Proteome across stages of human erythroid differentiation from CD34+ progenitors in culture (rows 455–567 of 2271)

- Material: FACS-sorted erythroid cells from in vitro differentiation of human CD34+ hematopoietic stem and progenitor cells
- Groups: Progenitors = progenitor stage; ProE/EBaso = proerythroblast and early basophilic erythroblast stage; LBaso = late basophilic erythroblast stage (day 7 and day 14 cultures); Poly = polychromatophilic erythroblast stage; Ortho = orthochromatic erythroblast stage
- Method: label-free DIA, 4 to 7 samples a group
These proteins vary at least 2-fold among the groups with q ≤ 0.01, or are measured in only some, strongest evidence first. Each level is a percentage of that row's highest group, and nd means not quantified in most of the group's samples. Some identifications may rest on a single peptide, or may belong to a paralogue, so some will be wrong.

Large neutral amino acids transporter small subunit 1 (SLC7A5): Progenitors = 26, ProE/EBaso = 20, LBaso = 37, Poly = 70, Ortho = 100; Insulin receptor (INSR): Progenitors = 48, ProE/EBaso = 87, LBaso = 100, Poly = 82, Ortho = 20; Platelet factor 4 (PF4): Progenitors = 58, ProE/EBaso = 8, LBaso = 16, Poly = 55, Ortho = 100; Beta-mannosidase (MANBA): Progenitors = 26, ProE/EBaso = 22, LBaso = 25, Poly = 39, Ortho = 100; Pumilio homolog 1 (PUM1): Progenitors = 18, ProE/EBaso = 26, LBaso = 46, Poly = 87, Ortho = 100; Caprin-1 (CAPRIN1): Progenitors = 100, ProE/EBaso = 97, LBaso = 81, Poly = 61, Ortho = 30; Heme oxygenase 2 (HMOX2): Progenitors = 100, ProE/EBaso = 58, LBaso = 34, Poly = 23, Ortho = nd; Pleckstrin (PLEK): Progenitors = 100, ProE/EBaso = 9, LBaso = 9, Poly = 5, Ortho = 8; G-rich sequence factor 1 (GRSF1): Progenitors = 100, ProE/EBaso = 87, LBaso = 68, Poly = 40, Ortho = 30; Cysteine protease ATG4A (ATG4A): Progenitors = 21, ProE/EBaso = 30, LBaso = 39, Poly = 55, Ortho = 100; Serpin B8 (SERPINB8): Progenitors = 100, ProE/EBaso = 26, LBaso = 17, Poly = 18, Ortho = 26; Pyruvate carboxylase, mitochondrial (PC): Progenitors = 31, ProE/EBaso = 43, LBaso = 53, Poly = 81, Ortho = 100; Mast cell carboxypeptidase A (CPA3): Progenitors = 100, ProE/EBaso = 8, LBaso = 16, Poly = 10, Ortho = nd; Rac GTPase-activating protein 1 (RACGAP1): Progenitors = 26, ProE/EBaso = 43, LBaso = 63, Poly = 100, Ortho = 37; Aquaporin-1 (AQP1): Progenitors = nd, ProE/EBaso = nd, LBaso = 9, Poly = 57, Ortho = 100; Inositol hexakisphosphate and diphosphoinositol-pentakisphosphate kinase 2 (PPIP5K2): Progenitors = 34, ProE/EBaso = 53, LBaso = 70, Poly = 89, Ortho = 100; WD repeat-containing protein 26 (WDR26): Progenitors = 30, ProE/EBaso = 32, LBaso = 38, Poly = 56, Ortho = 100; HLA class II histocompatibility antigen gamma chain (CD74): Progenitors = 100, ProE/EBaso = 12, LBaso = 8, Poly = nd, Ortho = nd; Nuclear factor 1 A-type (NFIA): Progenitors = 31, ProE/EBaso = 58, LBaso = 70, Poly = 92, Ortho = 100; Lysosomal alpha-mannosidase (MAN2B1): Progenitors = 100, ProE/EBaso = 29, LBaso = 26, Poly = 20, Ortho = 19; Tetratricopeptide repeat protein 27 (TTC27): Progenitors = 100, ProE/EBaso = 89, LBaso = 72, Poly = 44, Ortho = 22; Phosphatidylinositol-binding clathrin assembly protein (PICALM): Progenitors = 28, ProE/EBaso = 45, LBaso = 64, Poly = 93, Ortho = 100; Leptin receptor (LEPR): Progenitors = 42, ProE/EBaso = 100, LBaso = 76, Poly = 28, Ortho = 16; CD320 antigen (CD320): Progenitors = 75, ProE/EBaso = 100, LBaso = 55, Poly = 23, Ortho = 13; Kinesin-like protein KIF18B (KIF18B): Progenitors = 26, ProE/EBaso = 33, LBaso = 46, Poly = 100, Ortho = 35; AP-2 complex subunit alpha-1 (AP2A1): Progenitors = 29, ProE/EBaso = 37, LBaso = 48, Poly = 74, Ortho = 100; Protein O-GlcNAcase (OGA): Progenitors = 29, ProE/EBaso = 38, LBaso = 45, Poly = 66, Ortho = 100; Dual specificity protein phosphatase 23 (DUSP23): Progenitors = 100, ProE/EBaso = 48, LBaso = 40, Poly = 30, Ortho = 23; Shugoshin 1 (SGO1): Progenitors = 21, ProE/EBaso = 39, LBaso = 57, Poly = 100, Ortho = 20.
Ribosomal RNA small subunit methyltransferase NEP1 (EMG1): Progenitors = 100, ProE/EBaso = 91, LBaso = 79, Poly = 50, Ortho = 28; mRNA decay activator protein ZFP36L2 (ZFP36L2): Progenitors = 99, ProE/EBaso = 100, LBaso = 67, Poly = 36, Ortho = 22; ATP5MF-PTCD1 readthrough (ATP5MF-PTCD1): Progenitors = 4, ProE/EBaso = 3, LBaso = 7, Poly = 9, Ortho = 100; RING finger protein 11 (RNF11): Progenitors = nd, ProE/EBaso = 17, LBaso = 18, Poly = 37, Ortho = 100; Platelet basic protein (PPBP): Progenitors = 27, ProE/EBaso = 7, LBaso = 13, Poly = 36, Ortho = 100; Aurora kinase A (AURKA): Progenitors = 54, ProE/EBaso = 72, LBaso = 93, Poly = 100, Ortho = 24; H(+)/Cl(-) exchange transporter 3 (CLCN3): Progenitors = 28, ProE/EBaso = 41, LBaso = 55, Poly = 74, Ortho = 100; Terminal nucleotidyltransferase 5C (TENT5C): Progenitors = 15, ProE/EBaso = 8, LBaso = 12, Poly = 39, Ortho = 100; Kinesin-like protein KIF22 (KIF22): Progenitors = 28, ProE/EBaso = 37, LBaso = 53, Poly = 100, Ortho = 35; Ammonium transporter Rh type A (RHAG): Progenitors = 16, ProE/EBaso = 28, LBaso = 35, Poly = 87, Ortho = 100; Armadillo repeat-containing protein 8 (ARMC8): Progenitors = 29, ProE/EBaso = 42, LBaso = 53, Poly = 70, Ortho = 100; Inositol-3-phosphate synthase 1 (ISYNA1): Progenitors = 100, ProE/EBaso = 86, LBaso = 75, Poly = 41, Ortho = 24; Bystin (BYSL): Progenitors = 85, ProE/EBaso = 98, LBaso = 100, Poly = 58, Ortho = 28; U11/U12 small nuclear ribonucleoprotein 35 kDa protein (SNRNP35): Progenitors = 20, ProE/EBaso = 16, LBaso = 32, Poly = 85, Ortho = 100; Sororin (CDCA5): Progenitors = 33, ProE/EBaso = 44, LBaso = 58, Poly = 100, Ortho = 35; Aurora kinase B (AURKB): Progenitors = 33, ProE/EBaso = 50, LBaso = 66, Poly = 100, Ortho = 34; U3 small nucleolar RNA-associated protein 14 homolog A (UTP14A): Progenitors = 100, ProE/EBaso = 95, LBaso = 77, Poly = 50, Ortho = 24; CUGBP Elav-like family member 2 (CELF2): Progenitors = 100, ProE/EBaso = 20, LBaso = 17, Poly = nd, Ortho = nd; Isoform of O60496, Docking protein 2 (DOK2): Progenitors = 15, ProE/EBaso = 24, LBaso = 25, Poly = 26, Ortho = 100; Protein transport protein Sec23A (SEC23A): Progenitors = 100, ProE/EBaso = 49, LBaso = 36, Poly = 27, Ortho = 25; Glia maturation factor gamma (GMFG): Progenitors = 100, ProE/EBaso = 28, LBaso = 24, Poly = 21, Ortho = 32; AP-2 complex subunit mu (AP2M1): Progenitors = 27, ProE/EBaso = 36, LBaso = 45, Poly = 66, Ortho = 100; Hippocalcin-like protein 1 (HPCAL1): Progenitors = 100, ProE/EBaso = 20, LBaso = 16, Poly = 14, Ortho = 20; Transcription factor MafG (MAFG): Progenitors = 24, ProE/EBaso = 23, LBaso = 29, Poly = 61, Ortho = 100; Refilin-B (RFLNB): Progenitors = 100, ProE/EBaso = 6, LBaso = nd, Poly = nd, Ortho = nd; Cilia- and flagella-associated protein 36 (CFAP36): Progenitors = 14, ProE/EBaso = 16, LBaso = 21, Poly = 45, Ortho = 100; Cell division control protein 45 homolog (CDC45): Progenitors = 86, ProE/EBaso = 80, LBaso = 100, Poly = 72, Ortho = 20; MHC class II regulatory factor RFX1 (RFX1): Progenitors = 21, ProE/EBaso = 23, LBaso = 25, Poly = 40, Ortho = 100; Methionine aminopeptidase 2 (METAP2): Progenitors = 35, ProE/EBaso = 62, LBaso = 86, Poly = 100, Ortho = 96.
Oxysterols receptor LXR-beta (NR1H2): Progenitors = 24, ProE/EBaso = 46, LBaso = 57, Poly = 80, Ortho = 100; Golgi-associated plant pathogenesis-related protein 1 (GLIPR2): Progenitors = 29, ProE/EBaso = 31, LBaso = 39, Poly = 69, Ortho = 100; RNA-binding protein 34 (RBM34): Progenitors = 100, ProE/EBaso = 85, LBaso = 71, Poly = 52, Ortho = 30; CCAAT/enhancer-binding protein zeta (CEBPZ): Progenitors = 100, ProE/EBaso = 91, LBaso = 85, Poly = 67, Ortho = 30; Peroxiredoxin-6 (PRDX6): Progenitors = 30, ProE/EBaso = 28, LBaso = 36, Poly = 57, Ortho = 100; Ras-related C3 botulinum toxin substrate 2 (RAC2): Progenitors = 100, ProE/EBaso = 33, LBaso = 28, Poly = 19, Ortho = 22; Tyrosine-protein kinase JAK1 (JAK1): Progenitors = 100, ProE/EBaso = 83, LBaso = 61, Poly = 28, Ortho = 21; Ras-related protein Rab-5B (RAB5B): Progenitors = 35, ProE/EBaso = 41, LBaso = 49, Poly = 66, Ortho = 100; Protein kinase C delta type (PRKCD): Progenitors = 38, ProE/EBaso = 13, LBaso = 26, Poly = 47, Ortho = 100; Hyaluronan mediated motility receptor (HMMR): Progenitors = 40, ProE/EBaso = 59, LBaso = 78, Poly = 100, Ortho = 32; Ferric-chelate reductase 1 (FRRS1): Progenitors = 19, ProE/EBaso = 31, LBaso = 40, Poly = 48, Ortho = 100; Autophagy-related protein 9A (ATG9A): Progenitors = 28, ProE/EBaso = 36, LBaso = 42, Poly = 58, Ortho = 100; PITH domain-containing protein 1 (PITHD1): Progenitors = 29, ProE/EBaso = 36, LBaso = 40, Poly = 52, Ortho = 100; Dehydrogenase/reductase SDR family member 6 (BDH2): Progenitors = 100, ProE/EBaso = 47, LBaso = 34, Poly = 15, Ortho = nd; TGF-beta-activated kinase 1 and MAP3K7-binding protein 3 (TAB3): Progenitors = 13, ProE/EBaso = 17, LBaso = 23, Poly = 32, Ortho = 100; Son of sevenless homolog 1 (SOS1): Progenitors = 100, ProE/EBaso = 74, LBaso = 54, Poly = 41, Ortho = 10; DnaJ homolog subfamily C member 10 (DNAJC10): Progenitors = 100, ProE/EBaso = 77, LBaso = 64, Poly = 42, Ortho = 28; Guanine nucleotide-binding protein-like 3 (GNL3): Progenitors = 100, ProE/EBaso = 84, LBaso = 69, Poly = 50, Ortho = 33; E3 ubiquitin-protein ligase UHRF1 (UHRF1): Progenitors = 99, ProE/EBaso = 100, LBaso = 92, Poly = 82, Ortho = 23; ATPase family AAA domain-containing protein 2 (ATAD2): Progenitors = 27, ProE/EBaso = 33, LBaso = 50, Poly = 100, Ortho = 39; Ras GTPase-activating-like protein IQGAP1 (IQGAP1): Progenitors = 100, ProE/EBaso = 41, LBaso = 36, Poly = 30, Ortho = 27; Golgi integral membrane protein 4 (GOLIM4): Progenitors = 92, ProE/EBaso = 100, LBaso = 76, Poly = 42, Ortho = 25; YTH domain-containing family protein 2 (YTHDF2): Progenitors = 100, ProE/EBaso = 90, LBaso = 77, Poly = 51, Ortho = 26; Protein Niban 1 (NIBAN1): Progenitors = 61, ProE/EBaso = 22, LBaso = 19, Poly = 52, Ortho = 100; Deoxycytidine kinase (DCK): Progenitors = 24, ProE/EBaso = 29, LBaso = 41, Poly = 100, Ortho = 81; Mitochondrial import inner membrane translocase subunit Tim8 B (TIMM8B): Progenitors = 87, ProE/EBaso = 100, LBaso = 83, Poly = 44, Ortho = 25; Thioredoxin domain-containing protein 12 (TXNDC12): Progenitors = 100, ProE/EBaso = 54, LBaso = 47, Poly = 39, Ortho = 30; Kinesin-like protein KIF23 (KIF23): Progenitors = 31, ProE/EBaso = 46, LBaso = 62, Poly = 100, Ortho = 53; Ribosome biogenesis protein BMS1 homolog (BMS1): Progenitors = 100, ProE/EBaso = 91, LBaso = 87, Poly = 49, Ortho = 28.
UDP-N-acetylhexosamine pyrophosphorylase (UAP1): Progenitors = 100, ProE/EBaso = 76, LBaso = 62, Poly = 29, Ortho = 19; Probable RNA-binding protein 19 (RBM19): Progenitors = 100, ProE/EBaso = 94, LBaso = 69, Poly = 37, Ortho = 22; Box C/D snoRNA protein 1 (ZNHIT6): Progenitors = 10, ProE/EBaso = 12, LBaso = 12, Poly = 22, Ortho = 100; F-box only protein 22 (FBXO22): Progenitors = 87, ProE/EBaso = 98, LBaso = 100, Poly = 72, Ortho = 34; Phosducin-like protein (PDCL): Progenitors = 31, ProE/EBaso = 43, LBaso = 72, Poly = 97, Ortho = 100; Ras-related protein Rab-32 (RAB32): Progenitors = 100, ProE/EBaso = 8, LBaso = nd, Poly = nd, Ortho = nd; Proliferating cell nuclear antigen (PCNA): Progenitors = 77, ProE/EBaso = 91, LBaso = 100, Poly = 92, Ortho = 30; UMP-CMP kinase 2, mitochondrial (CMPK2): Progenitors = 39, ProE/EBaso = 26, LBaso = 30, Poly = 67, Ortho = 100; Sialidase-1 (NEU1): Progenitors = 95, ProE/EBaso = 100, LBaso = 97, Poly = 9, Ortho = nd; Vesicle-associated membrane protein 8 (VAMP8): Progenitors = 100, ProE/EBaso = 61, LBaso = 54, Poly = 37, Ortho = 32; Pyridoxal-dependent decarboxylase domain-containing protein 1 (PDXDC1): Progenitors = 100, ProE/EBaso = 85, LBaso = 69, Poly = 52, Ortho = 30; Dipeptidyl peptidase 1 (CTSC): Progenitors = 100, ProE/EBaso = 45, LBaso = 30, Poly = 25, Ortho = 27; 1-phosphatidylinositol 4,5-bisphosphate phosphodiesterase gamma-2 (PLCG2): Progenitors = 46, ProE/EBaso = 20, LBaso = 14, Poly = 100, Ortho = nd; Transcription termination factor 1 (TTF1): Progenitors = 93, ProE/EBaso = 100, LBaso = 96, Poly = 98, Ortho = 22; Ubiquitin-conjugating enzyme E2 S (UBE2S): Progenitors = 45, ProE/EBaso = 55, LBaso = 80, Poly = 100, Ortho = 31; Vinculin (VCL): Progenitors = 55, ProE/EBaso = 27, LBaso = 28, Poly = 35, Ortho = 100; Cytoplasmic FMR1-interacting protein 2 (CYFIP2): Progenitors = 100, ProE/EBaso = 34, LBaso = 31, Poly = 12, Ortho = nd; Pseudouridylate synthase 7 homolog (PUS7): Progenitors = 90, ProE/EBaso = 100, LBaso = 75, Poly = 52, Ortho = 28; Rho guanine nucleotide exchange factor 7 (ARHGEF7): Progenitors = 100, ProE/EBaso = 47, LBaso = 38, Poly = 35, Ortho = 28; Zinc finger MYM-type protein 3 (ZMYM3): Progenitors = 100, ProE/EBaso = 77, LBaso = 53, Poly = 36, Ortho = 19; Protein PRRC2B (PRRC2B): Progenitors = 17, ProE/EBaso = 15, LBaso = 13, Poly = 27, Ortho = 100; Ankyrin repeat domain-containing protein 12 (ANKRD12): Progenitors = 3, ProE/EBaso = 4, LBaso = 100, Poly = nd, Ortho = nd; Breakpoint cluster region protein (BCR): Progenitors = 100, ProE/EBaso = 88, LBaso = 67, Poly = 11, Ortho = nd; FMR1-interacting protein NUFIP2 (NUFIP2): Progenitors = 100, ProE/EBaso = 100, LBaso = 90, Poly = 61, Ortho = 31; Adaptin ear-binding coat-associated protein 1 (NECAP1): Progenitors = 32, ProE/EBaso = 41, LBaso = 53, Poly = 64, Ortho = 100; Nicotinate phosphoribosyltransferase (NAPRT): Progenitors = 29, ProE/EBaso = 37, LBaso = 46, Poly = 65, Ortho = 100.